== Brown adipose tissue proteome of mice with germline or inducible adipocyte-selective Ucp1 deletion and their controls ==

Brown adipose tissue was taken from male and female mice lacking uncoupling protein 1 (UCP1) from birth, from mice in which Ucp1 was deleted selectively in mature adipocytes by inducible recombination, and from a matching control for each. UCP1 dissipates the mitochondrial proton gradient as heat and is the classic driver of non-shivering thermogenesis. The study challenges the view that it acts alone: most mice with inducible Ucp1 deletion keep their body temperature in the cold, and creatine kinase B provides a parallel thermogenic route. The comparison asks whether lifelong Ucp1 loss brings secondary changes to the tissue that acute deletion in adult adipocytes avoids.

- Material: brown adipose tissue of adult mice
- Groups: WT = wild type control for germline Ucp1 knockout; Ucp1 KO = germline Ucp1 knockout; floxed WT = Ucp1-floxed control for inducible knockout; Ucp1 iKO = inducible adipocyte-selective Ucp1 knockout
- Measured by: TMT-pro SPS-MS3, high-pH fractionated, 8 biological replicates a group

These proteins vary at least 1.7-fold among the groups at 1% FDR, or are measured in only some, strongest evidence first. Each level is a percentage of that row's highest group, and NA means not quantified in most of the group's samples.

Gene	Protein name	WT	Ucp1 KO	floxed WT	Ucp1 iKO
Ucp1	Mitochondrial brown fat uncoupling protein 1	100	6	82	22
Nnt	NAD(P) transhydrogenase, mitochondrial	6	5	100	72
Cbr3	Carbonyl reductase [NADPH] 3	18	100	20	22
Aldh1b1	Aldehyde dehydrogenase X, mitochondrial	20	100	20	21
Nceh1	Neutral cholesterol ester hydrolase 1	27	100	27	25
Hebp1	Heme-binding protein 1	31	31	100	95
Hk1	Hexokinase-1	39	100	40	40
Echdc3	Enoyl-CoA hydratase domain-containing protein 3, mitochondrial	100	78	14	47
Cox7a2	Cytochrome c oxidase subunit 7A2, mitochondrial	100	44	78	82
Cox7c	Cytochrome c oxidase subunit 7C, mitochondrial	100	38	88	76
Ndufs4	NADH dehydrogenase [ubiquinone] iron-sulfur protein 4, mitochondrial	100	47	91	89
Acot2	Acyl-coenzyme A thioesterase 2, mitochondrial	36	100	36	35
Cox6a1	Cytochrome c oxidase subunit 6A1, mitochondrial	100	40	80	80
Ndufv2	NADH dehydrogenase [ubiquinone] flavoprotein 2, mitochondrial	100	51	95	91
Ndufb4	NADH dehydrogenase [ubiquinone] 1 beta subcomplex subunit 4	100	47	93	87
Mtnd1	NADH-ubiquinone oxidoreductase chain 1	100	49	97	88
Cd163	Scavenger receptor cysteine-rich type 1 protein M130	80	44	100	83
Diablo	Diablo IAP-binding mitochondrial protein	47	100	50	48
Ndufa5	NADH dehydrogenase [ubiquinone] 1 alpha subcomplex subunit 5	100	46	87	91
Ndufb7	NADH dehydrogenase [ubiquinone] 1 beta subcomplex subunit 7	100	47	97	87
Ndufa9	NADH dehydrogenase [ubiquinone] 1 alpha subcomplex subunit 9, mitochondrial	100	50	95	90
Ndufa7	NADH dehydrogenase [ubiquinone] 1 alpha subcomplex subunit 7	100	49	91	89
Mtco2	Cytochrome c oxidase subunit 2	100	42	80	75
Ndufa4	Cytochrome c oxidase subunit NDUFA4	100	45	83	84
Ndufb8	NADH dehydrogenase [ubiquinone] 1 beta subcomplex subunit 8, mitochondrial	100	49	89	88
Ndufa13	NADH dehydrogenase [ubiquinone] 1 alpha subcomplex subunit 13	100	51	92	87
Ndufs3	NADH dehydrogenase [ubiquinone] iron-sulfur protein 3, mitochondrial	100	48	91	85
Ide	Insulin-degrading enzyme	87	100	54	55
Ndufv1	NADH dehydrogenase [ubiquinone] flavoprotein 1, mitochondrial	100	53	96	93
Sugct	Succinyl-CoA:glutarate CoA-transferase	100	37	75	78
mt-Nd3	NADH-ubiquinone oxidoreductase chain 3	94	36	100	69
Ndufa3	NADH dehydrogenase [ubiquinone] 1 alpha subcomplex subunit 3	100	50	85	85
Prkn	E3 ubiquitin-protein ligase parkin	100	48	96	91
Ndufb3	NADH dehydrogenase [ubiquinone] 1 beta subcomplex subunit 3	100	51	89	90
Ndufb6	NADH dehydrogenase [ubiquinone] 1 beta subcomplex subunit 6	100	50	94	88
Ndufa10	NADH dehydrogenase [ubiquinone] 1 alpha subcomplex subunit 10, mitochondrial	100	49	92	89
Ndufa8	NADH dehydrogenase [ubiquinone] 1 alpha subcomplex subunit 8	100	48	94	90
Entpd4	Ectonucleoside triphosphate diphosphohydrolase 4	60	100	39	51
Ndufc2	NADH dehydrogenase [ubiquinone] 1 subunit C2	100	52	91	86
Ndufs5	NADH dehydrogenase [ubiquinone] iron-sulfur protein 5	100	52	90	87
Ndufs6	NADH dehydrogenase [ubiquinone] iron-sulfur protein 6, mitochondrial	100	46	87	88
Cox6c	Cytochrome c oxidase subunit 6C	100	47	84	81
Ndufs8	NADH dehydrogenase [ubiquinone] iron-sulfur protein 8, mitochondrial	100	53	93	90
Ndufa12	NADH dehydrogenase [ubiquinone] 1 alpha subcomplex subunit 12	100	54	94	90
Mtnd5	NADH-ubiquinone oxidoreductase chain 5	98	47	100	82
Cox6b1	Cytochrome c oxidase subunit 6B1	100	45	81	83
Ero1a	ERO1-like protein alpha	61	100	56	57
Ndufs7	NADH dehydrogenase [ubiquinone] iron-sulfur protein 7, mitochondrial	100	54	90	89
Ndufb10	NADH dehydrogenase [ubiquinone] 1 beta subcomplex subunit 10	100	55	97	92
Ndufb5	NADH dehydrogenase [ubiquinone] 1 beta subcomplex subunit 5, mitochondrial	100	52	96	93
Ndufb9	NADH dehydrogenase [ubiquinone] 1 beta subcomplex subunit 9	100	51	92	92
Ndufa2	NADH dehydrogenase [ubiquinone] 1 alpha subcomplex subunit 2	100	55	92	94
Ndufs1	NADH-ubiquinone oxidoreductase 75 kDa subunit, mitochondrial	100	54	96	92
Mrs2	Magnesium transporter MRS2 homolog, mitochondrial	55	100	47	50
Lonp1	Lon protease homolog, mitochondrial	58	100	51	53
Ndufb11	NADH dehydrogenase [ubiquinone] 1 beta subcomplex subunit 11, mitochondrial	100	52	91	86
mt-Nd2	NADH-ubiquinone oxidoreductase chain 2	100	52	93	85
Ndufa11	NADH dehydrogenase [ubiquinone] 1 alpha subcomplex subunit 11	100	49	94	97
Cd209d	CD209 antigen-like protein D	73	40	100	76
Ndufa6	NADH dehydrogenase [ubiquinone] 1 alpha subcomplex subunit 6	100	56	92	88
Suox	Sulfite oxidase, mitochondrial	99	51	91	100
Pck2	Phosphoenolpyruvate carboxykinase [GTP], mitochondrial	66	100	55	46
Ghitm	Growth hormone-inducible transmembrane protein	60	100	47	51
Mcu	Calcium uniporter protein, mitochondrial	64	100	64	56
Slc25a33	Solute carrier family 25 member 33	65	100	48	56
Ctsf	Cathepsin F	100	51	85	93
Cox5a	Cytochrome c oxidase subunit 5A, mitochondrial	100	49	90	80
Stbd1	Starch-binding domain-containing protein 1	45	100	55	47
Ndufs2	NADH dehydrogenase [ubiquinone] iron-sulfur protein 2, mitochondrial	100	56	93	91
Taz	Tafazzin family protein	100	50	89	84
Stoml2	Stomatin-like protein 2, mitochondrial	58	100	57	58
Mtnd4	NADH-ubiquinone oxidoreductase chain 4	100	55	94	85
Abcc4	ATP-binding cassette sub-family C member 4	59	100	55	61
Ca3	Carbonic anhydrase 3	90	53	98	100
Cox7a1	Cytochrome c oxidase subunit 7A1, mitochondrial	100	50	78	83
Gale	UDP-glucose 4-epimerase	81	56	93	100
Cox5b	Cytochrome c oxidase subunit 5B, mitochondrial	100	42	73	71
Mtnd4l	NADH-ubiquinone oxidoreductase chain 4L	96	49	100	91
Dhtkd1	2-oxoadipate dehydrogenase complex component E1	28	25	100	55
Plin5	Perilipin-5	100	44	73	61
Chchd7	Coiled-coil-helix-coiled-coil-helix domain-containing protein 7	100	52	81	87
Hsd11b1	11-beta-hydroxysteroid dehydrogenase 1	85	47	100	97
Acss3	Acyl-CoA synthetase short-chain family member 3, mitochondrial	100	49	87	70
Acacb	Acetyl-CoA carboxylase 2	66	53	95	100
Ndufb1	NADH dehydrogenase [ubiquinone] 1 beta subcomplex subunit 1	100	54	98	94
Gk	Glycerol kinase	51	100	50	57
Acss2	Acetyl-coenzyme A synthetase, cytoplasmic	62	46	100	92
Fasn	Fatty acid synthase	57	47	97	100
Uqcrq	Cytochrome b-c1 complex subunit 8	100	53	88	94
Col6a6	Collagen alpha-6(VI) chain	58	43	100	67
Fabp3	Fatty acid-binding protein, heart	67	100	65	52
Mtco1	Cytochrome c oxidase subunit 1	100	56	86	89
Gmpr	GMP reductase 1	59	100	54	54
Cox4i1	Cytochrome c oxidase subunit 4 isoform 1, mitochondrial	100	56	86	87
Cyb5r1	NADH-cytochrome b5 reductase 1	56	100	56	52
Me1	NADP-dependent malic enzyme	60	52	94	100
Nup210	Nuclear pore membrane glycoprotein 210	62	100	57	58
Smpd3	Sphingomyelin phosphodiesterase 3	45	52	100	65
Aacs	Acetoacetyl-CoA synthetase	49	45	100	93
Pdlim2	PDZ and LIM domain protein 2	52	100	66	56
Acly	ATP-citrate synthase	60	52	97	100
Adrb3	Beta-3 adrenergic receptor	87	58	94	100
Kif13a	Kinesin-like protein KIF13A	60	49	100	98
Cd209b	CD209 antigen-like protein B	93	41	100	81
Aldh3b2	Aldehyde dehydrogenase family 3 member B2	58	100	62	57
Gcdh	Glutaryl-CoA dehydrogenase, mitochondrial	100	49	84	84
Lgals3	Galectin-3	56	100	36	46
Lrmda	Leucine-rich melanocyte differentiation-associated protein	99	100	58	34
Chchd10	Coiled-coil-helix-coiled-coil-helix domain-containing 10	57	100	45	44
Ttpa	Alpha-tocopherol transfer protein	90	54	100	100
Ndufa1	NADH dehydrogenase [ubiquinone] 1 alpha subcomplex subunit 1	100	52	99	93
Acaca	Acetyl-CoA carboxylase 1	61	55	98	100
Echdc2	Enoyl-CoA hydratase domain-containing protein 2, mitochondrial	99	57	100	93
Elovl6	Very long chain fatty acid elongase 6	68	56	100	96
Col6a5	Collagen alpha-5(VI) chain	39	43	100	59
Mocs2	Molybdopterin synthase catalytic subunit	56	62	77	100
Scd1	Acyl-CoA desaturase 1	41	47	100	91
Cd209f	CD209f antigen	70	45	100	68
Coq10a	Coenzyme Q10A	100	57	77	79
Ctss	Cathepsin S	56	100	44	45
Cd68	Macrosialin	71	100	45	49
Aspg	60 kDa lysophospholipase	70	51	86	100
Mid1ip1	Mid1-interacting protein 1	55	52	100	88
Abcd2	ATP-binding cassette sub-family D member 2	94	56	100	96
P03987	Ig gamma-3 chain C region	74	100	67	49
Prune2	Protein prune homolog 2	55	58	100	72
Rap1gap	Rap1 GTPase-activating protein 1	48	71	100	90
Mt-Cyb	Cytochrome b	100	55	92	82
Htra1	Serine protease HTRA1	73	100	55	60
Gpc1	Glypican-1	55	100	67	65
Plin2	Perilipin-2	58	100	74	69
Hmox1	Heme oxygenase 1	72	100	55	57
Gys2	Glycogen [starch] synthase, liver	56	72	75	100

UCP1 is strongly reduced in both knockouts, though residual signal remains after inducible deletion. Many respiratory chain subunits of complexes I and IV sit at roughly half their control level only in the germline knockout, a secondary loss that inducible deletion largely avoids. NAD(P) transhydrogenase is low in the germline pair but not in the floxed pair, the pattern of the Nnt mutation carried by C57BL/6J mice, so each knockout should be read against its own control: the two pairs differ in genetic background.